== Protein levels in Arabidopsis thaliana seedlings over four days of de-etiolation (1 to 196 of 1964) ==

Arabidopsis thaliana (Columbia) seedlings were grown for three days in darkness on sucrose-free medium, then moved to continuous white light. Whole seedlings were collected in the dark and at intervals up to 96 hours of light. During this de-etiolation, etioplasts, which hold a prolamellar body and the chlorophyll precursor enzyme POR, turn into chloroplasts with thylakoid membranes, and the seedling shifts from living on seed reserves to photosynthesis.

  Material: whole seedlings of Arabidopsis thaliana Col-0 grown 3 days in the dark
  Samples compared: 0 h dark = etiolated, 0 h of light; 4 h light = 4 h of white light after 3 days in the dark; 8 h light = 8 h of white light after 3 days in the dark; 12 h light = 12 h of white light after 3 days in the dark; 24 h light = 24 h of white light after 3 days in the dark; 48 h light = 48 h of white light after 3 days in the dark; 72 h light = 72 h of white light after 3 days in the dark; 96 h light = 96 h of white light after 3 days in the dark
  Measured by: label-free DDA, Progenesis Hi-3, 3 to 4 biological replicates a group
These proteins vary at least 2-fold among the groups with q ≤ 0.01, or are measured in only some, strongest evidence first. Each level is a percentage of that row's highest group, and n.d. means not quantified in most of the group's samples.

symbol	protein	0 h dark	4 h light	8 h light	12 h light	24 h light	48 h light	72 h light	96 h light
AT1G15820.1		<1	<1	2	3	20	63	81	100
LHCB1.3	Chlorophyll a-b binding protein 1, chloroplastic	<1	1	3	5	21	47	85	100
LHCB5	Chlorophyll a-b binding protein CP26, chloroplastic	<1	1	4	6	26	52	82	100
PSAF	Photosystem I reaction center subunit III, chloroplastic	<1	1	2	3	20	47	79	100
PSBQ2	Oxygen-evolving enhancer protein 3-2, chloroplastic	1	2	3	4	18	50	77	100
psaD1	Photosystem I reaction center subunit II-1, chloroplastic	2	3	5	6	23	56	79	100
At5g38520	AB hydrolase-1 domain-containing protein	<1	<1	<1	<1	12	42	78	100
PSAE1	Photosystem I reaction center subunit IV A, chloroplastic	2	3	5	6	18	36	79	100
psbH	Photosystem II reaction center protein H	2	3	4	4	13	28	65	100
PSAL	Photosystem I reaction center subunit XI, chloroplastic	3	3	3	6	19	44	90	100
rbcL	Ribulose bisphosphate carboxylase large chain	3	4	5	7	26	58	90	100
psbE	Cytochrome b559 subunit alpha	2	3	4	4	13	45	86	100
RCA	Ribulose bisphosphate carboxylase/oxygenase activase, chloroplastic	3	4	7	10	35	80	89	100
atpA	ATP synthase subunit alpha, chloroplastic	3	4	5	6	22	61	83	100
LHCB2.2/LHCB2.1/LHCB2.4	Chlorophyll a-b binding protein 2.2, chloroplastic	2	4	5	7	25	68	94	100
PTAC16	Protein PLASTID TRANSCRIPTIONALLY ACTIVE 16, chloroplastic	3	4	6	8	27	57	88	100
LHCB4.2	Chlorophyll a-b binding protein CP29.2, chloroplastic	2	4	5	6	20	52	81	100
PSBP1	Oxygen-evolving enhancer protein 2-1, chloroplastic	4	4	7	9	27	53	80	100
ATPC1	ATP synthase gamma chain 1, chloroplastic	3	4	5	6	19	41	89	100
CSP41B	Chloroplast stem-loop binding protein of 41 kDa b, chloroplastic	3	4	6	8	26	52	83	100
LHCA2	Photosystem I chlorophyll a/b-binding protein 2, chloroplastic	<1	<1	<1	1	12	34	79	100
BCA1	Beta carbonic anhydrase 1, chloroplastic	3	4	7	7	35	66	89	100
RBCS-1A	Ribulose bisphosphate carboxylase small subunit 1A, chloroplastic	3	4	6	8	27	57	90	100
PSBO1	Oxygen-evolving enhancer protein 1-1, chloroplastic	4	5	8	11	31	61	89	100
LHCA3	Photosystem I chlorophyll a/b-binding protein 3-1, chloroplastic	3	3	5	6	25	60	89	100
psbC	Photosystem II CP43 reaction center protein	3	3	5	7	23	43	73	100
LHCA1	Chlorophyll a-b binding protein 6, chloroplastic	3	2	4	5	20	62	80	100
GAPA2	Glyceraldehyde-3-phosphate dehydrogenase GAPA2, chloroplastic	5	6	8	10	29	58	86	100
atpB	ATP synthase subunit beta, chloroplastic	4	4	7	8	27	66	90	100
TIC62	Protein TIC 62, chloroplastic	3	4	6	7	25	44	84	100
PSBO2	Oxygen-evolving enhancer protein 1-2, chloroplastic	4	5	8	12	35	68	89	100
LHCB4.1	Chlorophyll a-b binding protein CP29.1, chloroplastic	3	2	3	5	22	64	83	100
psbB	Photosystem II CP47 reaction center protein	3	3	5	8	26	50	76	100
AT2G34430.1		3	3	4	6	19	55	87	100
FBA1	Fructose-bisphosphate aldolase 1, chloroplastic	5	5	9	10	37	49	90	100
psbD	Photosystem II D2 protein	4	5	8	10	30	50	87	100
PORA	Protochlorophyllide reductase A, chloroplastic	100	52	13	6	4	4	5	4
psbA	Photosystem II protein D1	<1	2	4	7	25	48	81	100
RBCS-2B	Ribulose bisphosphate carboxylase small subunit 2B, chloroplastic	3	4	6	7	26	55	94	100
GAPA1	Glyceraldehyde-3-phosphate dehydrogenase GAPA1, chloroplastic	6	8	10	13	34	67	88	100
At3g61870	Plant/protein	2	4	6	6	24	47	92	100
AOC2	Allene oxide cyclase 2, chloroplastic	1	<1	2	1	6	17	77	100
RBCS-1B	Ribulose bisphosphate carboxylase small subunit 1B, chloroplastic	2	3	5	7	26	52	85	100
At1g32060	Phosphoribulokinase, chloroplastic	6	6	10	11	33	67	94	100
CHLM	Magnesium protoporphyrin IX methyltransferase, chloroplastic	6	10	13	15	45	69	90	100
At1g57770	FAD/NAD(P)-binding oxidoreductase family protein	2	3	5	7	33	68	92	100
PSAE2	Photosystem I reaction center subunit IV B, chloroplastic	5	6	8	10	27	38	83	100
FBA2	Fructose-bisphosphate aldolase 2, chloroplastic	7	9	12	13	41	71	96	100
GAPB	Glyceraldehyde-3-phosphate dehydrogenase GAPB, chloroplastic	8	9	10	14	34	62	90	100
RP1	Pyruvate, phosphate dikinase regulatory protein 1, chloroplastic	3	3	4	6	23	57	82	100
ndhM	NAD(P)H-quinone oxidoreductase subunit M, chloroplastic	5	7	9	10	37	98	93	100
HCF136	Photosystem II stability/assembly factor HCF136, chloroplastic	8	7	11	13	38	77	99	100
PSBS	Photosystem II 22 kDa protein, chloroplastic	7	9	12	13	41	73	96	100
OHP2	Light-harvesting complex-like protein OHP2, chloroplastic	<1	2	2	3	7	34	92	100
BCA2	Beta carbonic anhydrase 2, chloroplastic	6	9	13	13	43	72	88	100
petB	Cytochrome b6	6	6	8	9	26	55	84	100
At3g55800	Sedoheptulose-1,7-bisphosphatase, chloroplastic	7	9	13	15	42	84	94	100
ATPD	ATP synthase subunit delta, chloroplastic	8	9	13	14	32	65	86	100
At2g34050	ATP synthase mitochondrial F1 complex assembly factor 1	6	6	5	6	25	62	94	100
CP12-2	Calvin cycle protein CP12-2, chloroplastic	4	7	9	13	41	77	88	100
PSBR	Photosystem II 10 kDa polypeptide, chloroplastic	4	5	8	10	33	53	77	100
At4g32260	ATPase b'-subunit	9	9	12	15	33	60	83	100
NEET	CDGSH iron-sulfur domain-containing protein NEET	7	8	10	16	47	83	100	98
PNSB5	Photosynthetic NDH subunit of subcomplex B 5, chloroplastic	5	6	6	11	31	62	93	100
CFBP1	Fructose-1,6-bisphosphatase 1, chloroplastic	8	8	11	12	37	74	94	100
EREL1	PX domain-containing protein EREL1	6	7	10	11	36	66	97	100
AT5G36700.1		9	10	14	15	42	77	94	100
PGK1	Phosphoglycerate kinase 1, chloroplastic	7	8	11	12	31	65	89	100
AT2G23670.1		6	8	14	19	40	70	100	96
petC	Cytochrome b6-f complex iron-sulfur subunit, chloroplastic	7	8	12	16	39	69	100	99
GAT1_2.1	Putative glutamine amidotransferase GAT1_2.1	100	76	46	49	29	6	1	3
FTSH2	ATP-dependent zinc metalloprotease FTSH 2, chloroplastic	8	13	21	20	46	74	88	100
GGAT1	Glutamate--glyoxylate aminotransferase 1	8	9	13	15	38	63	86	100
AGT1	Serine--glyoxylate aminotransferase	6	7	7	12	35	75	97	100
GLO1	Glycolate oxidase 1	9	10	11	15	36	65	94	100
PSBQ1	Oxygen-evolving enhancer protein 3-1, chloroplastic	9	9	13	15	34	60	90	100
GGAT2	Glutamate--glyoxylate aminotransferase 2	8	9	13	15	38	63	86	100
atpF	ATP synthase subunit b, chloroplastic	5	6	7	5	11	39	91	100
CRR42	Protein CHLORORESPIRATORY REDUCTION 42, chloroplastic	5	9	11	15	45	100	91	97
At1g65090	Nucleolin	86	66	100	74	21	2	1	1
CEL1	Endoglucanase 8	100	84	87	63	45	17	9	4
CURT1A	Protein CURVATURE THYLAKOID 1A, chloroplastic	8	10	13	13	34	69	89	100
At1g13930	Nodulin-related protein 2	5	7	19	22	25	54	79	100
STR9	Rhodanese-like domain-containing protein 9, chloroplastic	9	10	12	18	43	77	90	100
ATS3	Embryo-specific protein ATS3	100	72	96	67	16	8	5	6
ndhI	NAD(P)H-quinone oxidoreductase subunit I, chloroplastic	7	6	6	8	19	49	91	100
rpl16	Large ribosomal subunit protein uL16c	6	13	15	14	50	71	96	100
At3g47070	Uncharacterized protein At3g47070	8	8	11	13	35	72	90	100
CPEFG	Elongation factor G, chloroplastic	8	11	15	19	48	76	92	100
At5g58800	Probable NAD(P)H dehydrogenase (quinone) FQR1-like 3	2	3	2	5	13	22	75	100
CURT1B	Protein CURVATURE THYLAKOID 1B, chloroplastic	3	3	5	7	24	63	88	100
MSRB9	Peptide methionine sulfoxide reductase B9	100	49	19	15	5	7	8	9
ACO1	Aconitate hydratase 1	4	6	5	9	21	42	95	100
RPS6	Small ribosomal subunit protein bS6c	10	13	22	22	46	77	100	96
At1g52510	(thale cress) hypothetical protein	12	10	14	14	29	62	90	100
ZEP	Zeaxanthin epoxidase, chloroplastic	4	6	10	9	32	60	93	100
psaA	Photosystem I P700 chlorophyll a apoprotein A1	3	6	17	20	55	66	100	75
atpE	ATP synthase epsilon chain, chloroplastic	9	9	11	11	30	57	89	100
DEGP5	Protease Do-like 5, chloroplastic	10	8	13	17	50	89	100	99
LEA	Probable dehydrin LEA	100	80	83	74	44	20	13	9
At3g02730	Thioredoxin F1, chloroplastic	14	15	21	23	51	82	100	99
FTSH5	ATP-dependent zinc metalloprotease FTSH 5, chloroplastic	12	17	21	24	52	83	89	100
petA	Cytochrome f	12	13	15	16	33	65	83	100
HPR	Glycerate dehydrogenase HPR, peroxisomal	11	13	15	19	49	77	100	98
GLU1	Ferredoxin-dependent glutamate synthase 1, chloroplastic/mitochondrial	10	9	12	12	40	74	94	100
At5g66780	(thale cress) hypothetical protein	98	86	100	92	51	24	8	6
CBSX2	CBS domain-containing protein CBSX2, chloroplastic	10	9	17	20	50	74	93	100
At5g47190	Large ribosomal subunit protein bL19cy	6	12	14	13	39	77	100	100
AT3G63160.1		14	13	13	13	30	54	75	100
DVR	Divinyl chlorophyllide a 8-vinyl-reductase, chloroplastic	7	15	13	18	39	64	82	100
CAS	Calcium sensing receptor, chloroplastic	11	11	15	13	30	54	84	100
UGLYAH	(S)-ureidoglycine aminohydrolase	<1	20	16	16	23	42	100	75
OL2	Oleosin 20.3 kDa	64	52	100	78	18	4	2	2
LFNR1	Ferredoxin--NADP reductase, leaf isozyme 1, chloroplastic	13	14	17	18	44	71	95	100
SVR3	Putative elongation factor TypA-like SVR3, chloroplastic	7	9	12	18	52	89	98	100
BGLU18	Beta-D-glucopyranosyl abscisate beta-glucosidase	2	2	3	2	11	20	47	100
CSP41A	Chloroplast stem-loop binding protein of 41 kDa a, chloroplastic	15	13	17	13	34	47	96	100
PER1	1-Cys peroxiredoxin PER1	100	79	89	68	34	18	13	10
PNSL3	Photosynthetic NDH subunit of lumenal location 3, chloroplastic	11	13	12	14	27	57	91	100
ENODL2	Early nodulin-like protein 2	14	18	20	23	42	79	88	100
PMDH2	Malate dehydrogenase 2, peroxisomal	14	15	18	18	42	65	99	100
MIOX2	Inositol oxygenase 2	100	48	29	32	10	6	3	3
PER16	Peroxidase 16	11	12	13	17	43	91	91	100
At4g02530	Thylakoid lumenal 16.5 kDa protein, chloroplastic	11	10	15	16	40	64	90	100
At1g73110	Ribulose bisphosphate carboxylase/oxygenase activase, chloroplastic	9	13	19	21	49	94	98	100
CYP37	Peptidyl-prolyl cis-trans isomerase CYP37, chloroplastic	9	11	15	17	43	73	91	100
At5g01670	At5g01670	100	80	84	71	45	25	14	9
ndhK	NAD(P)H-quinone oxidoreductase subunit K, chloroplastic	7	6	7	8	31	65	93	100
rps7-A	Small ribosomal subunit protein uS7cz/uS7cy	6	7	9	11	22	62	86	100
At2g21960	Expressed protein	3	3	5	4	7	33	100	95
At3g50270	HXXXD-type acyl-transferase family protein	8	8	9	9	36	70	70	100
PSB27-1	Photosystem II repair protein PSB27-H1, chloroplastic	12	12	16	19	40	67	90	100
LOX2	Lipoxygenase 2, chloroplastic	5	5	9	4	7	33	65	100
At1g64355	1-acyl-sn-glycerol-3-phosphate acyltransferase	6	8	8	9	26	38	84	100
AOC1	Allene oxide cyclase 1, chloroplastic	2	2	1	2	6	21	72	100
LSMT-L	[Fructose-bisphosphate aldolase]-lysine N-methyltransferase, chloroplastic	12	15	18	19	51	76	95	100
TUFA	Elongation factor Tu, chloroplastic	13	16	21	24	50	82	97	100
MLS	Malate synthase	100	100	99	100	64	36	19	15
At1g32220	Uncharacterized protein At1g32220, chloroplastic	13	17	14	16	30	53	96	100
CHLI2	Magnesium-chelatase subunit ChlI-2, chloroplastic	13	16	22	26	45	58	81	100
FLS1	Flavonol synthase/flavanone 3-hydroxylase	8	13	37	53	80	95	100	89
PSAH2/PSAH1	Photosystem I reaction center subunit VI-2, chloroplastic	2	6	8	14	41	78	100	99
At1g71500	Uncharacterized protein At1g71500	12	14	18	24	41	66	89	100
At3g25820	AT3G25820 protein	6	3	6	8	21	48	100	96
At4g23560	Endoglucanase 20	91	100	75	48	56	24	10	5
At4g39970	Haloacid dehalogenase-like hydrolase domain-containing protein At4g39970	11	16	20	18	42	72	89	100
TL29	Thylakoid lumenal 29 kDa protein, chloroplastic	14	11	16	19	46	77	90	100
At2g34460	Uncharacterized protein At2g34460, chloroplastic	11	12	15	16	33	58	84	100
THF1	Protein THYLAKOID FORMATION 1, chloroplastic	11	13	15	20	43	65	100	78
ICL	Isocitrate lyase	100	93	95	95	59	22	6	11
FTSH1	ATP-dependent zinc metalloprotease FTSH 1, chloroplastic	13	19	23	26	52	85	91	100
At1g02700	(thale cress) hypothetical protein	93	86	100	85	46	30	20	12
BAM3	Beta-amylase 3, chloroplastic	8	11	6	11	28	60	81	100
APXT	L-ascorbate peroxidase T, chloroplastic	18	16	18	18	32	57	90	100
XTH7	Probable xyloglucan endotransglucosylase/hydrolase protein 7	14	14	20	35	51	82	100	90
PGMP	Phosphoglucomutase, chloroplastic	15	16	19	19	40	68	84	100
At1g33700	Non-lysosomal glucosylceramidase	3	2	2	5	28	48	100	99
At1g70820	phosphoglucomutase (alpha-D-glucose-1,6-bisphosphate-dependent)	100	75	83	79	13	6	7	8
OBAP1B	Oil body-associated protein 1B	100	76	77	70	20	10	2	2
psbL	Photosystem II reaction center protein L	3	5	6	14	39	64	94	100
GLDP1	Glycine dehydrogenase (decarboxylating) 1, mitochondrial	17	13	16	20	43	60	94	100
XTH6	Probable xyloglucan endotransglucosylase/hydrolase protein 6	4	7	8	7	21	48	100	98
CDSP32	Thioredoxin-like protein CDSP32, chloroplastic	9	9	14	17	50	92	99	100
HEME2	Uroporphyrinogen decarboxylase 2, chloroplastic	13	17	24	25	54	84	100	91
UGT74C1	UDP-glycosyltransferase 74C1	2	4	2	5	4	10	49	100
LSF1	Phosphoglucan phosphatase LSF1, chloroplastic	9	2	2	6	14	50	72	100
RPL5	Large ribosomal subunit protein uL5c	15	15	19	21	43	70	100	93
rps8	Small ribosomal subunit protein uS8c	10	16	18	20	48	94	90	100
At5g58330	Malate dehydrogenase [NADP], chloroplastic	15	16	24	25	56	82	96	100
PNSB1	Photosynthetic NDH subunit of subcomplex B 1, chloroplastic	11	9	7	10	28	63	83	100
PPD3	PsbP domain-containing protein 3, chloroplastic	13	13	20	19	37	64	100	84
PNSB2	Photosynthetic NDH subunit of subcomplex B 2, chloroplastic	12	9	13	12	38	71	100	98
LHCB3	Chlorophyll a-b binding protein 3, chloroplastic	5	9	8	9	30	59	89	100
ndhH	NAD(P)H-quinone oxidoreductase subunit H, chloroplastic	3	4	5	4	24	54	99	100
TKL-1	Transketolase-1, chloroplastic	13	15	18	22	44	72	94	100
PMI1	Protein PLASTID MOVEMENT IMPAIRED 1	7	11	16	18	40	77	99	100
SHM2	Serine hydroxymethyltransferase 2, mitochondrial	20	20	22	19	34	65	92	100
FKBP19	Peptidyl-prolyl cis-trans isomerase FKBP19, chloroplastic	14	17	22	23	47	71	90	100
PRA1F3	PRA1 family protein F3	91	100	76	40	46	9	2	1
At2g23390	Uncharacterized protein	6	4	5	9	18	38	65	100
At2g37240	Thioredoxin-like protein AAED1, chloroplastic	5	7	13	18	50	73	100	100
RPL11	Large ribosomal subunit protein uL11c	15	19	23	23	56	91	100	99
LCY1	Lycopene beta cyclase, chloroplastic	5	6	9	9	25	76	93	100
GRIP	Protein GRIP	10	13	13	15	37	62	100	91
CYP74A	Allene oxide synthase, chloroplastic	9	10	10	12	19	39	67	100
KAT5	3-ketoacyl-CoA thiolase 5, peroxisomal	7	7	17	25	48	84	100	84
SPP	Stromal processing peptidase, chloroplastic	9	14	17	19	40	70	81	100
AT5G42660.1	AT5g42660/MJB21_3	3	7	8	10	36	100	97	36
RPL15	Large ribosomal subunit protein uL15c	8	11	14	16	47	78	99	100
CBBY	CBBY-like protein	13	15	21	21	56	91	100	97
At1g75460	ATP-dependent protease La (LON) domain protein	14	17	22	21	51	84	100	95
At3g53470	2,3-bisphosphoglycerate-independent phosphoglycerate mutase	4	10	14	6	26	88	64	100
At4g33640	Costars family protein At4g33640	95	94	100	73	58	30	15	14
DXS	1-deoxy-D-xylulose-5-phosphate synthase, chloroplastic	9	27	27	24	81	84	87	100
GLN2	Glutamine synthetase, chloroplastic/mitochondrial	18	19	21	25	45	72	93	100
CP33	RNA-binding protein CP33, chloroplastic	22	22	26	28	49	75	88	100

The proteins that rise most are mainly the photosynthetic machinery: light-harvesting antenna proteins, photosystem I and II subunits, cytochrome b559, ATP synthase and Rubisco with its activase. Most stay low for the first 12 hours, then climb steeply to a maximum at 96 hours. The peroxisomal thiolase PED1, which works in fatty-acid beta-oxidation, peaks at 8 hours and then falls, and the pectinesterase PME36 drops sharply after 12 hours; because whole seedlings were sampled, roots and hypocotyls contribute to every level.